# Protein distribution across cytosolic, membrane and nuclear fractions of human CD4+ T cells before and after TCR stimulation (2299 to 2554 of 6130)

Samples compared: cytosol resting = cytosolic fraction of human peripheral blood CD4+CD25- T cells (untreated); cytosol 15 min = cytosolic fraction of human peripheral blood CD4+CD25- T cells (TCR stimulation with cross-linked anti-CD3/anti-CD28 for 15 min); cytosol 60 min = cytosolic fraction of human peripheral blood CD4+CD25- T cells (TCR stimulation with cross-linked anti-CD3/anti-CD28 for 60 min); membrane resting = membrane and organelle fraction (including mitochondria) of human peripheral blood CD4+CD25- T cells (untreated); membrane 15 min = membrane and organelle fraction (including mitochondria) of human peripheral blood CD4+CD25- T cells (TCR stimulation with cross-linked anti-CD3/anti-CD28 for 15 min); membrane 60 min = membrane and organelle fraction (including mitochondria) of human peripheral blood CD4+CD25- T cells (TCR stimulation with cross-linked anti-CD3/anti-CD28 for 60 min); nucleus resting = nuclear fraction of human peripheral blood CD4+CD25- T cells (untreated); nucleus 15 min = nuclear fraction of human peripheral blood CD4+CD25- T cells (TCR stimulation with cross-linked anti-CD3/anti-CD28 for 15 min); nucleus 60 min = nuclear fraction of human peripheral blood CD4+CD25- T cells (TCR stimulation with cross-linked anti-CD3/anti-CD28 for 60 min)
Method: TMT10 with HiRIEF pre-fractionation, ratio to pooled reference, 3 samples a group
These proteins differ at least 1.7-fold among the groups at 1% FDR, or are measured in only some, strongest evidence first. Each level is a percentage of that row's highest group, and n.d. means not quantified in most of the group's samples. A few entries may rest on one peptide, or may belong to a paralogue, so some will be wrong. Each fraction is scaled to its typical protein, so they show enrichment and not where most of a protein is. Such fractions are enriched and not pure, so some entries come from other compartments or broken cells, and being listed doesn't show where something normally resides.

gene_name,protein_name,cytosol resting,cytosol 15 min,cytosol 60 min,membrane resting,membrane 15 min,membrane 60 min,nucleus resting,nucleus 15 min,nucleus 60 min
RENBP,N-acylglucosamine 2-epimerase,98,97,100,27,27,22,17,19,22
IDH1,Isocitrate dehydrogenase [NADP] cytoplasmic,100,99,99,32,32,24,23,22,26
PFN2,profilin 2,100,93,93,26,23,17,17,21,22
RAB27A,Ras-related protein Rab-27A,29,26,30,96,95,100,50,47,43
RTN4IP1,"NAD(P)H oxidoreductase RTN4IP1, mitochondrial",22,28,25,100,73,100,45,45,40
LIMD2,LIM domain-containing protein 2,100,92,97,37,34,33,20,21,27
CYB5B,cytochrome b5 type B,21,19,19,100,90,93,34,39,21
TAF9B,Transcription initiation factor TFIID subunit 9B,18,17,17,15,18,18,100,77,98
DDX42,ATP-dependent RNA helicase DDX42,21,20,20,56,54,65,78,88,100
MRPL43,mitochondrial ribosomal protein L43,18,18,23,93,82,100,40,46,38
PARVB,parvin beta,100,88,92,34,31,30,22,24,25
HPCAL1,Hippocalcin-like protein 1,97,100,99,47,46,39,27,28,33
LSS,Lanosterol synthase,18,20,21,90,87,100,39,40,33
RIN3,Ras and Rab interactor 3,94,100,96,42,38,38,26,27,26
TAPT1,Transmembrane anterior posterior transformation protein 1 homolog,19,22,18,92,85,100,39,41,32
AARSD1,Alanyl-tRNA editing protein Aarsd1,93,100,87,34,28,29,21,23,20
GBE1,"1,4-alpha-glucan-branching enzyme",89,91,100,29,29,27,30,27,36
TM9SF4,transmembrane 9 superfamily member 4,25,26,25,88,91,100,48,46,41
PLAA,Phospholipase A-2-activating protein,97,100,100,36,37,34,27,28,31
SETMAR,Histone-lysine N-methyltransferase SETMAR,26,24,29,35,36,38,79,71,100
SNUPN,Snurportin-1,98,100,93,32,31,29,27,21,27
POMGNT1,"Protein O-linked-mannose beta-1,2-N-acetylglucosaminyltransferase 1",21,21,26,95,91,100,55,69,80
FNBP4,Formin-binding protein 4,22,22,22,48,49,52,73,81,100
HARS2,"Histidine--tRNA ligase, mitochondrial",26,25,27,93,88,97,82,87,100
DSN1,Kinetochore-associated protein DSN1 homolog,25,22,25,47,48,50,94,91,100
ARID1A,AT-rich interactive domain-containing protein 1A,21,21,23,53,50,59,76,88,100
TFE3,Transcription factor E3,35,34,37,22,23,23,100,84,94
CFAP298,Cilia- and flagella-associated protein 298,98,100,95,43,42,40,30,29,36
VPS4A,Vacuolar protein sorting-associated protein 4A,97,100,97,33,30,27,34,32,43
IPO11,Importin-11,99,99,100,29,26,24,27,22,28
MAVS,Mitochondrial antiviral-signaling protein,23,25,26,96,86,100,41,45,30
INTS13,Integrator complex subunit 13,23,23,23,36,37,42,83,83,100
GSDMD,Gasdermin-D,94,99,100,24,20,17,19,18,18
RPS28,Small ribosomal subunit protein eS28,99,100,99,40,44,37,32,27,33
NMD3,60S ribosomal export protein NMD3,100,91,100,29,27,23,18,20,27
PHF21A,PHD finger protein 21A,8,13,14,25,24,29,61,68,100
RASA2,Ras GTPase-activating protein 2,98,100,97,35,36,30,31,30,37
MAGED2,Melanoma-associated antigen D2,95,100,95,42,40,38,26,24,27
THNSL1,Threonine synthase-like 1,25,28,23,94,91,100,36,39,30
SRI,sorcin,96,94,100,28,27,24,23,20,25
TUBB,Tubulin beta chain,97,97,100,21,22,16,17,18,22
RPRD2,Regulation of nuclear pre-mRNA domain-containing protein 2,11,12,12,18,19,18,61,84,100
SLC33A1,Acetyl-coenzyme A transporter 1,18,16,20,89,93,100,39,39,34
WDR89,WD repeat-containing protein 89,27,28,29,22,24,25,85,88,100
BCAT2,"Branched-chain-amino-acid aminotransferase, mitochondrial",26,28,26,91,86,100,46,43,46
MRPL28,mitochondrial ribosomal protein L28,25,21,23,100,96,100,50,43,39
RNF213,ring finger protein 213,100,99,99,42,42,42,30,29,30
CRYZL1,Quinone oxidoreductase-like protein 1,99,100,100,28,28,22,17,23,22
ATP6V1H,V-type proton ATPase subunit H,97,100,95,31,31,27,23,19,33
RAB28,Ras-related protein Rab-28,91,98,100,26,27,24,21,21,25
PARS2,"Probable proline--tRNA ligase, mitochondrial",18,17,20,81,92,100,70,68,82
FXN,frataxin,27,25,29,97,91,100,35,39,28
ANP32A,Acidic leucine-rich nuclear phosphoprotein 32 family member A,98,100,96,48,47,48,23,28,27
CA5B,"Carbonic anhydrase 5B, mitochondrial",23,29,27,97,97,100,44,44,39
PSMD11,26S proteasome non-ATPase regulatory subunit 11,99,100,99,43,41,38,26,27,32
GLT8D1,Glycosyltransferase 8 domain-containing protein 1,24,25,25,97,83,100,47,47,40
CORO1C,Coronin-1C,20,20,19,28,29,24,76,87,100
CPT1A,"Carnitine O-palmitoyltransferase 1, liver isoform",28,29,28,100,93,100,49,48,40
DOK2,Docking protein 2,94,94,100,35,33,31,33,30,37
IPO8,Importin-8,99,98,100,30,31,27,26,24,35
ZMPSTE24,CAAX prenyl protease 1 homolog,22,23,23,94,90,100,50,47,43
VBP1,Prefoldin subunit 3,95,100,98,27,29,21,23,22,26
SARS2,"Serine--tRNA ligase, mitochondrial",25,25,25,100,89,99,51,46,45
NEMP1,Nuclear envelope integral membrane protein 1,17,19,17,55,54,65,100,78,85
RACK1,Small ribosomal subunit protein RACK1,95,94,100,31,31,26,27,28,34
DENND10,DENN domain-containing protein 10,94,93,100,35,32,29,21,23,27
ME2,"NAD-dependent malic enzyme, mitochondrial",25,24,27,100,95,99,44,44,34
PSMD12,26S proteasome non-ATPase regulatory subunit 12,98,100,99,46,45,42,29,27,33
THUMPD3,tRNA (guanine(6)-N(2))-methyltransferase THUMP3,97,99,100,30,28,20,19,24,23
SLC15A4,Solute carrier family 15 member 4,18,16,17,82,88,100,44,41,38
ARHGAP1,Rho GTPase-activating protein 1,99,100,97,33,31,28,26,26,32
TBC1D7,TBC1 domain family member 7,76,100,87,23,23,18,16,17,21
ALDH16A1,Aldehyde dehydrogenase family 16 member A1,100,97,96,31,29,26,33,31,40
ERGIC3,Endoplasmic reticulum-Golgi intermediate compartment protein 3,19,21,20,100,89,93,43,41,31
CAD,Multifunctional protein CAD,98,96,100,30,32,23,26,25,33
MAPK3,Mitogen-activated protein kinase 3,98,100,94,27,27,24,18,22,24
CUL5,Cullin-5,98,100,93,43,44,40,28,29,29
RHBDF2,Inactive rhomboid protein 2,20,20,21,89,88,100,42,49,41
DDX17,Probable ATP-dependent RNA helicase DDX17,21,21,21,33,35,35,85,81,100
MED25,Mediator of RNA polymerase II transcription subunit 25,19,20,21,44,42,48,86,91,100
LCP2,Lymphocyte cytosolic protein 2,96,100,100,35,35,31,31,30,34
CCT4,T-complex protein 1 subunit delta,97,97,100,40,39,33,29,29,31
RCOR3,REST corepressor 3,21,23,20,38,38,44,88,90,100
NME1,Nucleoside diphosphate kinase A,96,88,100,24,28,23,16,20,21
ODR4,Protein odr-4 homolog,25,25,26,93,88,100,45,48,44
ALDH5A1,"Succinate-semialdehyde dehydrogenase, mitochondrial",22,22,22,100,84,98,38,36,28
EXOC2,Exocyst complex component 2,100,99,96,46,46,46,28,30,31
BIRC6,Dual E2 ubiquitin-conjugating enzyme/E3 ubiquitin-protein ligase BIRC6,94,100,97,33,32,28,33,31,42
SEPT3,septin 3,93,92,100,28,24,22,20,21,32
GLMN,Glomulin,96,100,99,37,37,33,26,23,26
IFI16,Gamma-interferon-inducible protein 16,23,24,24,32,33,37,85,85,100
USP16,Ubiquitin carboxyl-terminal hydrolase 16,97,96,100,34,33,29,42,36,53
ZBTB48,Zinc finger and BTB domain-containing protein 48,23,22,16,32,25,30,77,69,100
CCNT1,Cyclin-T1,20,20,23,62,62,69,76,91,100
EIF4G1,Eukaryotic translation initiation factor 4 gamma 1,96,100,93,37,39,38,25,26,35
ENAH,Protein enabled homolog,98,95,100,37,39,37,29,31,28
WDSUB1,"WD repeat, SAM and U-box domain-containing protein 1",88,96,100,22,20,17,15,13,15
MED6,Mediator of RNA polymerase II transcription subunit 6,16,15,21,53,52,54,80,90,100
PITRM1,"Presequence protease, mitochondrial",22,22,23,90,86,100,38,39,30
STARD3NL,STARD3 N-terminal like,20,19,23,91,90,100,48,47,45
PRMT5,Protein arginine N-methyltransferase 5,100,98,100,36,37,31,31,28,35
ARGLU1,Arginine and glutamate-rich protein 1,25,23,25,63,61,59,95,100,99
TMCO1,transmembrane and coiled-coil domains 1,17,15,20,94,79,100,37,42,25
MAP3K5,Mitogen-activated protein kinase kinase kinase 5,94,100,98,30,28,27,25,28,28
ECHDC1,Ethylmalonyl-CoA decarboxylase,96,100,94,46,44,44,31,28,26
ZBTB24,Zinc finger and BTB domain-containing protein 24,18,19,20,60,58,64,83,83,100
TMED4,Transmembrane emp24 domain-containing protein 4,25,25,24,96,87,100,44,45,35
PGGHG,Protein-glucosylgalactosylhydroxylysine glucosidase,97,100,96,31,36,27,28,18,20
FNBP1,formin binding protein 1,100,100,96,47,42,38,28,27,22
RBSN,Rabenosyn-5,98,100,98,48,51,48,32,30,34
C11orf31,chromosome 11 open reading frame 31,27,27,26,35,35,38,81,70,100
TMEM43,Transmembrane protein 43,24,23,23,89,92,100,58,58,55
CYTH2,Cytohesin-2,93,95,100,32,30,25,19,20,24
FCSK,L-fucose kinase,92,100,98,35,34,32,26,25,29
TUT4,Terminal uridylyltransferase 4,98,100,97,46,46,45,30,35,31
BCS1L,Mitochondrial chaperone BCS1,17,15,17,96,82,100,33,39,32
SFXN3,Sideroflexin-3,23,23,24,89,95,100,43,43,32
RPS18,Small ribosomal subunit protein uS13,93,100,96,36,35,31,35,34,41
NUDT16,U8 snoRNA-decapping enzyme,81,100,90,27,21,17,15,15,21
MROH1,maestro heat like repeat family member 1,96,100,95,35,35,30,30,27,33
NPC1,NPC intracellular cholesterol transporter 1,23,23,23,85,88,100,45,50,44
MAP1S,Microtubule-associated protein 1S,100,97,98,33,31,29,29,29,34
PACSIN2,Protein kinase C and casein kinase substrate in neurons protein 2,92,100,96,34,34,31,23,24,26
SLC66A2,Solute carrier family 66 member 2,19,19,20,99,94,100,49,43,45
PFDN6,Prefoldin subunit 6,97,98,100,33,31,28,25,25,30
LBH,limb bud and heart development,97,100,91,30,31,29,19,21,24
HACD2,Very-long-chain (3R)-3-hydroxyacyl-CoA dehydratase 2,18,19,24,89,93,100,50,53,40
SNRPD2,Small nuclear ribonucleoprotein Sm D2,25,23,25,48,52,54,100,80,100
EIF3F,eukaryotic translation initiation factor 3 subunit F,97,98,100,34,32,27,34,30,41
SPTLC2,Serine palmitoyltransferase 2,23,25,24,91,91,100,39,42,33
ENSP00000387111.1,,16,18,18,92,85,100,47,48,41
IFITM2,interferon induced transmembrane protein 2,28,31,25,92,95,100,34,38,26
GPAT3,Glycerol-3-phosphate acyltransferase 3,12,15,12,80,95,100,46,41,35
PAK1,Serine/threonine-protein kinase PAK 1,81,100,72,25,27,23,23,16,26
PPM1A,Protein phosphatase 1A,96,98,100,36,34,32,29,29,33
GTF3C4,General transcription factor 3C polypeptide 4,23,24,21,31,30,34,82,75,100
MTDH,Protein LYRIC,18,20,21,76,85,91,93,88,100
JMJD1C,Probable JmjC domain-containing histone demethylation protein 2C,20,21,21,26,26,29,87,71,100
RPS15,Small ribosomal subunit protein uS19,83,100,79,24,25,20,28,26,32
TMED8,Protein TMED8,100,100,100,45,41,43,20,23,19
SNX30,Sorting nexin-30,100,100,99,35,37,32,31,30,35
CD63,CD63 molecule,17,17,18,88,91,100,62,82,87
LPCAT4,Lysophospholipid acyltransferase LPCAT4,23,20,23,98,86,100,41,46,42
C2orf49,chromosome 2 open reading frame 49,20,19,22,52,54,60,100,80,89
HTRA2,"Serine protease HTRA2, mitochondrial",18,20,18,87,84,100,43,51,51
SAE1,SUMO-activating enzyme subunit 1,100,100,95,44,46,45,30,31,34
PDP1,"[Pyruvate dehydrogenase [acetyl-transferring]]-phosphatase 1, mitochondrial",25,27,28,87,88,100,36,40,28
CKAP5,Cytoskeleton-associated protein 5,36,38,36,23,22,22,78,66,100
NDUFA12,NADH dehydrogenase [ubiquinone] 1 alpha subcomplex subunit 12,23,23,24,98,90,100,46,47,36
EIF4A2,Eukaryotic initiation factor 4A-II,93,100,91,34,30,29,29,25,31
HSP90AB1,Heat shock protein HSP 90-beta,98,98,100,36,35,31,33,29,39
CHKB,Choline/ethanolamine kinase,84,84,100,28,28,24,29,28,38
EIPR1,EARP and GARP complex-interacting protein 1,93,94,100,37,37,35,23,28,27
EEF1G,Elongation factor 1-gamma,97,100,94,35,35,31,31,27,37
ARHGEF2,Rho guanine nucleotide exchange factor 2,100,99,100,35,33,30,58,52,75
GPATCH4,G-patch domain containing 4,20,17,17,28,30,36,85,86,100
PTMS,Parathymosin,88,100,76,35,38,31,18,14,15
GPR68,G protein-coupled receptor 68,23,28,26,84,97,100,35,30,27
EIF3K,Eukaryotic translation initiation factor 3 subunit K,97,100,95,27,27,23,27,22,31
MACROD1,ADP-ribose glycohydrolase MACROD1,23,24,19,90,93,100,49,48,46
CSTB,Cystatin-B,100,97,95,33,34,27,34,29,43
TGFBRAP1,transforming growth factor beta receptor associated protein 1,95,100,99,36,39,34,22,26,28
NECAP2,Adaptin ear-binding coat-associated protein 2,95,100,98,33,33,28,25,27,30
ANKRD54,ankyrin repeat domain 54,93,100,94,42,38,35,20,27,26
PARG,Poly(ADP-ribose) glycohydrolase,99,100,96,51,51,49,31,33,34
DAD1,defender against cell death 1,25,24,23,86,89,100,38,44,43
GALT,Galactose-1-phosphate uridylyltransferase,96,100,94,31,33,27,27,30,37
MTHFR,Methylenetetrahydrofolate reductase (NADPH),100,95,100,32,34,26,23,21,31
LSM1,U6 snRNA-associated Sm-like protein LSm1,91,96,100,39,38,36,26,29,32
PRAF2,PRA1 family protein 2,22,21,18,85,94,100,40,44,30
NSUN6,tRNA (cytosine(72)-C(5))-methyltransferase NSUN6,90,100,96,39,34,33,18,18,20
PNPLA8,Calcium-independent phospholipase A2-gamma,23,23,24,97,94,100,53,52,51
PDIA5,Protein disulfide-isomerase A5,17,19,20,66,54,69,87,87,100
CD151,CD151 antigen,30,29,26,99,90,100,46,51,35
MRPL57,Large ribosomal subunit protein mL63,24,28,25,91,91,100,57,53,45
PARN,Poly(A)-specific ribonuclease PARN,27,27,26,28,30,31,80,75,100
ZNF346,Zinc finger protein 346,16,17,15,25,27,29,96,74,100
CRELD2,Protein disulfide isomerase CRELD2,19,22,19,89,83,100,31,29,18
UBE2L3,Ubiquitin-conjugating enzyme E2 L3,100,94,100,26,29,22,23,24,33
SMARCB1,"SWI/SNF related, matrix associated, actin dependent regulator of chromatin, subfamily b, member 1",21,21,22,40,40,42,89,79,100
KDM1A,Lysine-specific histone demethylase 1A,26,27,27,35,35,34,82,74,100
RREB1,Ras-responsive element-binding protein 1,11,13,12,18,17,18,79,62,100
LPXN,Leupaxin,96,100,98,34,31,26,24,24,28
PPAT,Amidophosphoribosyltransferase,97,97,100,31,32,24,32,29,42
TOR3A,Torsin-3A,13,15,15,84,86,100,30,38,32
HCCS,Holocytochrome c-type synthase,17,18,19,82,79,100,38,39,28
BPHL,Serine hydrolase BPHL,23,25,23,93,88,100,44,41,36
ELF2,ETS-related transcription factor Elf-2,21,22,22,37,35,37,92,92,100
PPP6C,Serine/threonine-protein phosphatase 6 catalytic subunit,97,100,94,36,36,30,26,27,33
ENO2,Gamma-enolase,100,100,94,24,27,22,27,23,28
BDH1,"3-hydroxybutyrate dehydrogenase, type 1",19,19,21,93,85,100,35,37,22
PDXK,"pyridoxal (pyridoxine, vitamin B6) kinase",96,100,96,34,32,29,34,31,41
RFFL,E3 ubiquitin-protein ligase rififylin,34,31,33,88,78,100,31,37,23
ATP5IF1,"ATPase inhibitor, mitochondrial",20,22,21,100,96,88,40,39,34
QTRT1,Queuine tRNA-ribosyltransferase catalytic subunit 1,95,100,93,49,50,49,29,30,27
PSMC3,"proteasome 26S subunit, ATPase 3",100,100,99,47,46,43,31,30,34
TCP1,T-complex protein 1 subunit alpha,100,100,98,42,42,36,30,31,35
MOGS,mannosyl-oligosaccharide glucosidase,25,24,25,83,72,80,75,74,100
CD3G,T-cell surface glycoprotein CD3 gamma chain,23,23,21,87,96,100,49,49,54
PHF1,PHD finger protein 1,18,17,18,24,26,28,74,79,100
HUWE1,E3 ubiquitin-protein ligase HUWE1,99,99,100,44,42,39,30,29,33
NDC1,Nucleoporin NDC1,14,13,16,39,37,36,87,66,100
REEP3,Receptor expression-enhancing protein 3,12,13,14,34,31,41,57,41,100
ETHE1,"Persulfide dioxygenase ETHE1, mitochondrial",26,23,23,100,94,89,38,39,29
GALM,Galactose mutarotase,98,100,94,28,28,22,26,26,39
SMAP2,Stromal membrane-associated protein 2,100,96,94,38,38,34,28,29,31
CHM,Rab proteins geranylgeranyltransferase component A 1,99,99,100,33,33,25,28,27,34
NAGA,Alpha-N-acetylgalactosaminidase,90,100,87,56,56,63,27,28,25
DNM1,dynamin 1,100,92,96,26,23,18,20,18,25
PSMA5,Proteasome subunit alpha type-5,99,99,100,47,48,40,27,27,31
RABL3,Rab-like protein 3,18,19,17,100,72,97,35,41,27
GNA13,Guanine nucleotide-binding protein subunit alpha-13,28,27,27,95,86,100,39,41,34
HSCB,Iron-sulfur cluster co-chaperone protein HscB,25,23,26,93,91,100,43,46,41
TCEA3,Transcription elongation factor A protein 3,22,24,27,21,22,22,84,71,100
FAM114A2,Protein FAM114A2,96,99,100,81,78,81,38,39,29
GMDS,"GDP-mannose 4,6 dehydratase",100,96,98,27,29,22,21,20,26
CASP1,Caspase-1,96,95,100,29,27,21,30,27,33
KRCC1,Lysine-rich coiled-coil protein 1,23,26,25,32,35,37,100,84,94
PI4KB,Phosphatidylinositol 4-kinase beta,98,100,95,45,41,41,24,32,26
LENG8,Leukocyte receptor cluster member 8,28,26,26,82,85,93,83,72,100
ENSP00000484190.1,15 kDa selenoprotein,25,24,23,93,90,100,33,37,20
HIKESHI,"Hikeshi, heat shock protein nuclear import factor",90,90,100,25,26,21,21,16,25
MICU2,"Calcium uptake protein 2, mitochondrial",26,23,24,87,83,98,93,81,100
SEC14L2,SEC14-like protein 2,100,84,100,32,36,29,19,26,30
SSR4,Translocon-associated protein subunit delta,21,22,21,92,92,100,48,45,46
TIMM8A,Mitochondrial import inner membrane translocase subunit Tim8 A,23,24,24,88,85,100,48,42,46
NDUFA7,NADH dehydrogenase [ubiquinone] 1 alpha subcomplex subunit 7,17,20,21,96,84,100,45,38,31
HNRNPD,Heterogeneous nuclear ribonucleoprotein D0,21,24,20,50,52,58,90,79,100
CCDC22,Coiled-coil domain-containing protein 22,96,100,97,37,34,32,27,26,35
SGTB,Small glutamine-rich tetratricopeptide repeat-containing protein beta,94,98,100,34,35,31,23,25,27
TRAPPC10,Trafficking protein particle complex subunit 10,96,95,100,41,39,37,31,27,28
TMEM97,transmembrane protein 97,13,12,13,86,89,100,35,38,26
ABHD11,sn-1-specific diacylglycerol lipase ABHD11,20,18,19,100,74,94,34,36,22
GSR,"Glutathione reductase, mitochondrial",100,100,100,45,46,41,34,33,41
RBM26,RNA-binding protein 26,20,27,20,74,45,70,96,100,88
MAPK9,Mitogen-activated protein kinase 9,98,100,98,29,28,25,20,19,22
SRSF6,Serine/arginine-rich splicing factor 6,24,24,23,58,59,58,89,81,100
CD47,Leukocyte surface antigen CD47,25,26,27,91,91,100,45,50,43
PPIL2,RING-type E3 ubiquitin-protein ligase PPIL2,21,24,22,35,39,40,85,78,100
IDH3B,"Isocitrate dehydrogenase [NAD] subunit beta, mitochondrial",29,27,28,91,94,100,40,39,33
SLK,STE20-like serine/threonine-protein kinase,95,98,100,31,29,25,19,22,25
GMPR2,GMP reductase 2,97,100,99,37,36,29,34,26,33
MRPL32,Large ribosomal subunit protein bL32m,11,15,13,93,99,100,56,46,40
IMMT,MICOS complex subunit MIC60,19,18,21,92,82,100,47,48,42
AKR1A1,Aldo-keto reductase family 1 member A1,95,100,93,31,32,28,27,26,42
PDIA6,Protein disulfide-isomerase A6,28,28,28,94,86,100,37,38,33
ZCCHC10,Zinc finger CCHC domain-containing protein 10,12,15,14,29,29,27,78,73,100
ERGIC1,Endoplasmic reticulum-Golgi intermediate compartment protein 1,24,25,25,97,82,100,34,41,31
IDS,Iduronate 2-sulfatase,94,97,100,55,50,49,20,23,20
XXYLT1,Xyloside xylosyltransferase 1,20,21,14,100,97,94,58,58,69
ANXA2,Annexin A2,98,98,100,49,49,42,31,31,34
NISCH,Nischarin,100,95,91,33,32,28,28,24,27
DCTD,Deoxycytidylate deaminase,93,91,100,26,27,27,18,19,21
PTPN18,"protein tyrosine phosphatase, non-receptor type 18",93,100,81,44,40,35,15,17,15
KAT6B,Histone acetyltransferase KAT6B,14,14,14,13,14,13,58,53,100
TPRKB,EKC/KEOPS complex subunit TPRKB,100,94,96,36,33,34,22,24,25